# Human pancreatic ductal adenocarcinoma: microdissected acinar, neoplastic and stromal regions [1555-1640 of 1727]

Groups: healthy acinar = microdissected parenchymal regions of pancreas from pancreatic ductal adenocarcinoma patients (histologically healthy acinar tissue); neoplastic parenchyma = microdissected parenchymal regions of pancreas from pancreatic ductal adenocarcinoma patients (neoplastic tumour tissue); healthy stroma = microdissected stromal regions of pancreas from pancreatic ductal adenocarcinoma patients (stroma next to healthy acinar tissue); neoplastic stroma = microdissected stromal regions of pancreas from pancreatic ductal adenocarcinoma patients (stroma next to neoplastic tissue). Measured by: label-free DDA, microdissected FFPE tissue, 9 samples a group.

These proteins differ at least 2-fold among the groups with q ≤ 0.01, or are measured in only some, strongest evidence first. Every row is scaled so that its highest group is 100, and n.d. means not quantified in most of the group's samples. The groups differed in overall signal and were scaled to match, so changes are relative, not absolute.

{"gene name": "NUP210", "accession": "Q8TEM1", "description": "Nuclear pore membrane glycoprotein 210", "healthy acinar": 100, "neoplastic parenchyma": 87, "healthy stroma": 66, "neoplastic stroma": 37}
{"gene name": "NDUFB9", "accession": "Q9Y6M9", "description": "NADH dehydrogenase [ubiquinone] 1 beta subcomplex subunit 9", "healthy acinar": 100, "neoplastic parenchyma": 74, "healthy stroma": 45, "neoplastic stroma": 47}
{"gene name": "CDC16", "accession": "Q13042", "description": "Cell division cycle protein 16 homolog", "healthy acinar": 68, "neoplastic parenchyma": 100, "healthy stroma": 33, "neoplastic stroma": 35}
{"gene name": "ACAD9", "accession": "Q9H845", "description": "Complex I assembly factor ACAD9, mitochondrial", "healthy acinar": 100, "neoplastic parenchyma": 67, "healthy stroma": 49, "neoplastic stroma": 39}
{"gene name": "LRP1", "accession": "Q07954", "description": "Prolow-density lipoprotein receptor-related protein 1", "healthy acinar": 46, "neoplastic parenchyma": 41, "healthy stroma": 100, "neoplastic stroma": 95}
{"gene name": "PLEKHA1", "accession": "Q9HB21", "description": "Pleckstrin homology domain-containing family A member 1", "healthy acinar": 62, "neoplastic parenchyma": 100, "healthy stroma": 45, "neoplastic stroma": 34}
{"gene name": "PLCH1", "accession": "Q4KWH8", "description": "1-phosphatidylinositol 4,5-bisphosphate phosphodiesterase eta-1", "healthy acinar": 85, "neoplastic parenchyma": 33, "healthy stroma": 55, "neoplastic stroma": 100}
{"gene name": "AGPS", "accession": "O00116", "description": "Alkyldihydroxyacetonephosphate synthase, peroxisomal", "healthy acinar": 49, "neoplastic parenchyma": 100, "healthy stroma": 53, "neoplastic stroma": 42}
{"gene name": "TOMM40", "accession": "O96008", "description": "Mitochondrial import receptor subunit TOM40 homolog", "healthy acinar": 39, "neoplastic parenchyma": 45, "healthy stroma": 48, "neoplastic stroma": 100}
{"gene name": "FBLL1", "accession": "A6NHQ2", "description": "RNA 2'-O-methyltransferase FBLL1", "healthy acinar": 100, "neoplastic parenchyma": 87, "healthy stroma": 47, "neoplastic stroma": 45}
{"gene name": "CYB5B", "accession": "O43169", "description": "Cytochrome b5 type B", "healthy acinar": 38, "neoplastic parenchyma": 45, "healthy stroma": 100, "neoplastic stroma": 92}
{"gene name": "EMC8", "accession": "O43402", "description": "ER membrane protein complex subunit 8", "healthy acinar": 100, "neoplastic parenchyma": 93, "healthy stroma": 79, "neoplastic stroma": 43}
{"gene name": "ACSL3", "accession": "O95573", "description": "Fatty acid CoA ligase Acsl3", "healthy acinar": 51, "neoplastic parenchyma": 100, "healthy stroma": 42, "neoplastic stroma": 42}
{"gene name": "NAPRT", "accession": "Q6XQN6", "description": "Nicotinate phosphoribosyltransferase", "healthy acinar": 42, "neoplastic parenchyma": 100, "healthy stroma": 57, "neoplastic stroma": 73}
{"gene name": "FBL", "accession": "P22087", "description": "rRNA 2'-O-methyltransferase fibrillarin", "healthy acinar": 100, "neoplastic parenchyma": 73, "healthy stroma": 41, "neoplastic stroma": 56}
{"gene name": "ABHD14B", "accession": "Q96IU4", "description": "Putative protein-lysine deacylase ABHD14B", "healthy acinar": 100, "neoplastic parenchyma": 63, "healthy stroma": 70, "neoplastic stroma": 49}
{"gene name": "COPS2", "accession": "P61201", "description": "COP9 signalosome complex subunit 2", "healthy acinar": 100, "neoplastic parenchyma": 66, "healthy stroma": 64, "neoplastic stroma": 39}
{"gene name": "NCL", "accession": "P19338", "description": "Nucleolin", "healthy acinar": 68, "neoplastic parenchyma": 100, "healthy stroma": 54, "neoplastic stroma": 49}
{"gene name": "RAB8B", "accession": "Q92930", "description": "Ras-related protein Rab-8B", "healthy acinar": 45, "neoplastic parenchyma": 63, "healthy stroma": 100, "neoplastic stroma": 82}
{"gene name": "ATP6V1F", "accession": "Q16864", "description": "V-type proton ATPase subunit F", "healthy acinar": 34, "neoplastic parenchyma": 39, "healthy stroma": 48, "neoplastic stroma": 100}
{"gene name": "EIF3F", "accession": "O00303", "description": "Eukaryotic translation initiation factor 3 subunit F", "healthy acinar": 100, "neoplastic parenchyma": 68, "healthy stroma": 76, "neoplastic stroma": 42}
{"gene name": "PDIA4", "accession": "P13667", "description": "Protein disulfide-isomerase A4", "healthy acinar": 100, "neoplastic parenchyma": 61, "healthy stroma": 53, "neoplastic stroma": 47}
{"gene name": "ZC3H18", "accession": "Q86VM9", "description": "Zinc finger CCCH domain-containing protein 18", "healthy acinar": 52, "neoplastic parenchyma": 100, "healthy stroma": 34, "neoplastic stroma": 36}
{"gene name": "ARPC4", "accession": "P59998", "description": "Actin-related protein 2/3 complex subunit 4", "healthy acinar": 44, "neoplastic parenchyma": 59, "healthy stroma": 100, "neoplastic stroma": 93}
{"gene name": "JUP", "accession": "P14923", "description": "Junction plakoglobin", "healthy acinar": 36, "neoplastic parenchyma": 73, "healthy stroma": 51, "neoplastic stroma": 100}
{"gene name": "NANS", "accession": "Q9NR45", "description": "N-acetylneuraminate-9-phosphate synthase", "healthy acinar": 100, "neoplastic parenchyma": 53, "healthy stroma": 41, "neoplastic stroma": 49}
{"gene name": "UTRN", "accession": "P46939", "description": "Utrophin", "healthy acinar": 100, "neoplastic parenchyma": 41, "healthy stroma": 70, "neoplastic stroma": 71}
{"gene name": "PYCR2", "accession": "Q96C36", "description": "Pyrroline-5-carboxylate reductase 2", "healthy acinar": 100, "neoplastic parenchyma": 64, "healthy stroma": 50, "neoplastic stroma": 39}
{"gene name": "CD68", "accession": "P34810", "description": "Macrosialin", "healthy acinar": 38, "neoplastic parenchyma": 100, "healthy stroma": 77, "neoplastic stroma": 64}
{"gene name": "EDF1", "accession": "O60869", "description": "Endothelial differentiation-related factor 1", "healthy acinar": 100, "neoplastic parenchyma": 78, "healthy stroma": 53, "neoplastic stroma": 36}
{"gene name": "SBF2", "accession": "Q86WG5", "description": "Myotubularin-related protein 13", "healthy acinar": 100, "neoplastic parenchyma": 36, "healthy stroma": 47, "neoplastic stroma": 49}
{"gene name": "CTSD", "accession": "P07339", "description": "Cathepsin D", "healthy acinar": 44, "neoplastic parenchyma": 44, "healthy stroma": 100, "neoplastic stroma": 81}
{"gene name": "MYO1C", "accession": "O00159", "description": "Unconventional myosin-Ic", "healthy acinar": 59, "neoplastic parenchyma": 39, "healthy stroma": 83, "neoplastic stroma": 100}
{"gene name": "RP2", "accession": "O75695", "description": "Protein XRP2", "healthy acinar": 38, "neoplastic parenchyma": 100, "healthy stroma": 68, "neoplastic stroma": 85}
{"gene name": "LSS", "accession": "P48449", "description": "Lanosterol synthase", "healthy acinar": 100, "neoplastic parenchyma": 94, "healthy stroma": 58, "neoplastic stroma": 40}
{"gene name": "ELP1", "accession": "O95163", "description": "Elongator complex protein 1", "healthy acinar": 100, "neoplastic parenchyma": 96, "healthy stroma": 39, "neoplastic stroma": 42}
{"gene name": "TKT", "accession": "P29401", "description": "Transketolase", "healthy acinar": 100, "neoplastic parenchyma": 65, "healthy stroma": 49, "neoplastic stroma": 45}
{"gene name": "IFIT1", "accession": "P09914", "description": "Antiviral innate immune response effector IFIT1", "healthy acinar": 40, "neoplastic parenchyma": 35, "healthy stroma": 53, "neoplastic stroma": 100}
{"gene name": "DPYSL2", "accession": "Q16555", "description": "Dihydropyrimidinase-related protein 2", "healthy acinar": 76, "neoplastic parenchyma": 49, "healthy stroma": 94, "neoplastic stroma": 100}
{"gene name": "GPS1", "accession": "Q13098", "description": "COP9 signalosome complex subunit 1", "healthy acinar": 88, "neoplastic parenchyma": 43, "healthy stroma": 100, "neoplastic stroma": 91}
{"gene name": "PTPN6", "accession": "P29350", "description": "Tyrosine-protein phosphatase non-receptor type 6", "healthy acinar": 35, "neoplastic parenchyma": 44, "healthy stroma": 100, "neoplastic stroma": 61}
{"gene name": "TFF1", "accession": "P04155", "description": "Trefoil factor 1", "healthy acinar": "n.d.", "neoplastic parenchyma": 100, "healthy stroma": 37, "neoplastic stroma": 45}
{"gene name": "IGHV1-2", "accession": "P23083", "description": "Immunoglobulin heavy variable 1-2", "healthy acinar": 41, "neoplastic parenchyma": 39, "healthy stroma": 100, "neoplastic stroma": 56}
{"gene name": "STBD1", "accession": "O95210", "description": "Starch-binding domain-containing protein 1", "healthy acinar": 35, "neoplastic parenchyma": 100, "healthy stroma": "n.d.", "neoplastic stroma": "n.d."}
{"gene name": "STK39", "accession": "Q9UEW8", "description": "STE20/SPS1-related proline-alanine-rich protein kinase", "healthy acinar": 45, "neoplastic parenchyma": 100, "healthy stroma": 38, "neoplastic stroma": 46}
{"gene name": "RAB10", "accession": "P61026", "description": "Ras-related protein Rab-10", "healthy acinar": 44, "neoplastic parenchyma": 100, "healthy stroma": 52, "neoplastic stroma": 44}
{"gene name": "PYCARD", "accession": "Q9ULZ3", "description": "Apoptosis-associated speck-like protein containing a CARD", "healthy acinar": 37, "neoplastic parenchyma": 100, "healthy stroma": 95, "neoplastic stroma": 88}
{"gene name": "VPS50", "accession": "Q96JG6", "description": "Syndetin", "healthy acinar": 100, "neoplastic parenchyma": 80, "healthy stroma": 36, "neoplastic stroma": 42}
{"gene name": "CAP1", "accession": "Q01518", "description": "Adenylyl cyclase-associated protein 1", "healthy acinar": 47, "neoplastic parenchyma": 80, "healthy stroma": 100, "neoplastic stroma": 87}
{"gene name": "CYB5R3", "accession": "P00387", "description": "NADH-cytochrome b5 reductase 3", "healthy acinar": 52, "neoplastic parenchyma": 42, "healthy stroma": 100, "neoplastic stroma": 93}
{"gene name": "RPS12", "accession": "P25398", "description": "Small ribosomal subunit protein eS12", "healthy acinar": 100, "neoplastic parenchyma": 62, "healthy stroma": 46, "neoplastic stroma": 42}
{"gene name": "VPS45", "accession": "Q9NRW7", "description": "Vacuolar protein sorting-associated protein 45", "healthy acinar": 100, "neoplastic parenchyma": 52, "healthy stroma": 49, "neoplastic stroma": 37}
{"gene name": "HLA-DPA1", "accession": "P20036", "description": "HLA class II histocompatibility antigen, DP alpha 1 chain", "healthy acinar": 47, "neoplastic parenchyma": 37, "healthy stroma": 100, "neoplastic stroma": 94}
{"gene name": "NDUFS3", "accession": "O75489", "description": "NADH dehydrogenase [ubiquinone] iron-sulfur protein 3, mitochondrial", "healthy acinar": 100, "neoplastic parenchyma": 62, "healthy stroma": 43, "neoplastic stroma": 52}
{"gene name": "LACTB2", "accession": "Q53H82", "description": "Endoribonuclease LACTB2", "healthy acinar": 36, "neoplastic parenchyma": 100, "healthy stroma": 57, "neoplastic stroma": 40}
{"gene name": "GALNS", "accession": "P34059", "description": "N-acetylgalactosamine-6-sulfatase", "healthy acinar": 46, "neoplastic parenchyma": 37, "healthy stroma": 75, "neoplastic stroma": 100}
{"gene name": "RAD21", "accession": "O60216", "description": "Double-strand-break repair protein rad21 homolog", "healthy acinar": 39, "neoplastic parenchyma": 63, "healthy stroma": 100, "neoplastic stroma": 55}
{"gene name": "CTNND1", "accession": "O60716", "description": "Catenin delta-1", "healthy acinar": 85, "neoplastic parenchyma": 100, "healthy stroma": 50, "neoplastic stroma": 66}
{"gene name": "GLRX", "accession": "P35754", "description": "Glutaredoxin-1", "healthy acinar": 39, "neoplastic parenchyma": 41, "healthy stroma": 71, "neoplastic stroma": 100}
{"gene name": "FLOT1", "accession": "O75955", "description": "Flotillin-1", "healthy acinar": 78, "neoplastic parenchyma": 100, "healthy stroma": 51, "neoplastic stroma": 48}
{"gene name": "TOMM40L", "accession": "Q969M1", "description": "Mitochondrial import receptor subunit TOM40B", "healthy acinar": 100, "neoplastic parenchyma": 41, "healthy stroma": "n.d.", "neoplastic stroma": "n.d."}
{"gene name": "GRHPR", "accession": "Q9UBQ7", "description": "Glyoxylate reductase/hydroxypyruvate reductase", "healthy acinar": 100, "neoplastic parenchyma": 40, "healthy stroma": 91, "neoplastic stroma": 74}
{"gene name": "TFAM", "accession": "Q00059", "description": "Transcription factor A, mitochondrial", "healthy acinar": 100, "neoplastic parenchyma": 90, "healthy stroma": 64, "neoplastic stroma": 43}
{"gene name": "SDHA", "accession": "P31040", "description": "Succinate dehydrogenase [ubiquinone] flavoprotein subunit, mitochondrial", "healthy acinar": 88, "neoplastic parenchyma": 100, "healthy stroma": 55, "neoplastic stroma": 49}
{"gene name": "TNS3", "accession": "Q68CZ2", "description": "Tensin-3", "healthy acinar": 69, "neoplastic parenchyma": 38, "healthy stroma": 53, "neoplastic stroma": 100}
{"gene name": "ERLEC1", "accession": "Q96DZ1", "description": "Endoplasmic reticulum lectin 1", "healthy acinar": 100, "neoplastic parenchyma": 38, "healthy stroma": 61, "neoplastic stroma": 63}
{"gene name": "EIF5A", "accession": "P63241", "description": "Eukaryotic translation initiation factor 5A-1", "healthy acinar": 100, "neoplastic parenchyma": 47, "healthy stroma": 59, "neoplastic stroma": 53}
{"gene name": "ARFIP1", "accession": "P53367", "description": "Arfaptin-1", "healthy acinar": 52, "neoplastic parenchyma": 100, "healthy stroma": 45, "neoplastic stroma": 40}
{"gene name": "RAB27A", "accession": "P51159", "description": "Ras-related protein Rab-27A", "healthy acinar": 74, "neoplastic parenchyma": 100, "healthy stroma": 44, "neoplastic stroma": 40}
{"gene name": "CPNE3", "accession": "O75131", "description": "Copine-3", "healthy acinar": 53, "neoplastic parenchyma": 45, "healthy stroma": 93, "neoplastic stroma": 100}
{"gene name": "SAMM50", "accession": "Q9Y512", "description": "Sorting and assembly machinery component 50 homolog", "healthy acinar": 100, "neoplastic parenchyma": 59, "healthy stroma": 71, "neoplastic stroma": 39}
{"gene name": "REEP5", "accession": "Q00765", "description": "Receptor expression-enhancing protein 5", "healthy acinar": 100, "neoplastic parenchyma": 39, "healthy stroma": 57, "neoplastic stroma": 54}
{"gene name": "PPL", "accession": "O60437", "description": "Periplakin", "healthy acinar": 50, "neoplastic parenchyma": 100, "healthy stroma": 48, "neoplastic stroma": 51}
{"gene name": "TMED7", "accession": "Q9Y3B3", "description": "Transmembrane emp24 domain-containing protein 7", "healthy acinar": 100, "neoplastic parenchyma": 65, "healthy stroma": 49, "neoplastic stroma": 38}
{"gene name": "C1QTNF3", "accession": "Q9BXJ4", "description": "Complement C1q tumor necrosis factor-related protein 3", "healthy acinar": "n.d.", "neoplastic parenchyma": "n.d.", "healthy stroma": 43, "neoplastic stroma": 100}
{"gene name": "AGPAT5", "accession": "Q9NUQ2", "description": "1-acyl-sn-glycerol-3-phosphate acyltransferase epsilon", "healthy acinar": 61, "neoplastic parenchyma": 100, "healthy stroma": 38, "neoplastic stroma": 41}
{"gene name": "POTEKP", "accession": "Q9BYX7", "description": "Putative beta-actin-like protein 3", "healthy acinar": 40, "neoplastic parenchyma": 40, "healthy stroma": 83, "neoplastic stroma": 100}
{"gene name": "MT-CYB", "accession": "P00156", "description": "Cytochrome b", "healthy acinar": 100, "neoplastic parenchyma": 86, "healthy stroma": 59, "neoplastic stroma": 42}
{"gene name": "EMC1", "accession": "Q8N766", "description": "ER membrane protein complex subunit 1", "healthy acinar": 100, "neoplastic parenchyma": 70, "healthy stroma": 45, "neoplastic stroma": 62}
{"gene name": "RPS15", "accession": "P62841", "description": "Small ribosomal subunit protein uS19", "healthy acinar": 100, "neoplastic parenchyma": 42, "healthy stroma": 75, "neoplastic stroma": 58}
{"gene name": "EIF2B1", "accession": "Q14232", "description": "Translation initiation factor eIF2B subunit alpha", "healthy acinar": 78, "neoplastic parenchyma": 41, "healthy stroma": 100, "neoplastic stroma": 46}
{"gene name": "SNTB2", "accession": "Q13425", "description": "Beta-2-syntrophin", "healthy acinar": 64, "neoplastic parenchyma": 46, "healthy stroma": 100, "neoplastic stroma": 95}
{"gene name": "KIAA2013", "accession": "Q8IYS2", "description": "Uncharacterized protein KIAA2013", "healthy acinar": 71, "neoplastic parenchyma": 100, "healthy stroma": 40, "neoplastic stroma": 39}
{"gene name": "EHD4", "accession": "Q9H223", "description": "EH domain-containing protein 4", "healthy acinar": 100, "neoplastic parenchyma": 46, "healthy stroma": 75, "neoplastic stroma": 59}
{"gene name": "FKBP9", "accession": "O95302", "description": "Peptidyl-prolyl cis-trans isomerase FKBP9", "healthy acinar": 41, "neoplastic parenchyma": 47, "healthy stroma": 100, "neoplastic stroma": 99}
{"gene name": "NCCRP1", "accession": "Q6ZVX7", "description": "F-box only protein 50", "healthy acinar": 60, "neoplastic parenchyma": 44, "healthy stroma": 87, "neoplastic stroma": 100}